Polar metabolites in human K562 cells grown across a range of folic acid concentrations

K562 is a human chronic myeloid leukaemia cell line with erythroid features, used here as a model of red-cell precursors. Cells were cultured for 48 hours in RPMI containing folic acid at 2000, 100, 50, 20 or 0 nM. Folate carries one-carbon units: 10-formyl-tetrahydrofolate supplies two carbons in de novo purine synthesis, and serine hydroxymethyltransferase moves a carbon from serine to tetrahydrofolate, yielding glycine. Folate deficiency in people causes megaloblastic anaemia.

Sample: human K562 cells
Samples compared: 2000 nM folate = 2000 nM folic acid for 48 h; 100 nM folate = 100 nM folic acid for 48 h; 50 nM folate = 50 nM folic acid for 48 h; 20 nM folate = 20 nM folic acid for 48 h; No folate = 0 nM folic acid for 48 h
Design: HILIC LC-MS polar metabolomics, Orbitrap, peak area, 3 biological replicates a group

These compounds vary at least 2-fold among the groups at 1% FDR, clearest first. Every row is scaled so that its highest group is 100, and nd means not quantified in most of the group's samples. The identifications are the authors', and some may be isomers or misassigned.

compound	2000 nM folate	100 nM folate	50 nM folate	20 nM folate	No folate
AICAR	5	50	75	82	100
Glycineamide ribonucleotide	8	25	49	68	100
Ribose 1-phosphate	27	67	83	94	100
Inosine	100	88	69	16	29
Serine	38	76	84	91	100
Cytidine	100	58	42	43	33
IMP	42	95	100	95	96
Glycerophosphocholine	100	63	53	55	46
Orotic acid	100	62	56	57	45

Glycineamide ribonucleotide and AICAR are substrates of the two folate-dependent formyltransferase steps of purine synthesis. Both climb steadily as folic acid is withdrawn, which points to a block at those steps. Serine also rises with depletion while inosine falls sharply at 20 and 0 nM.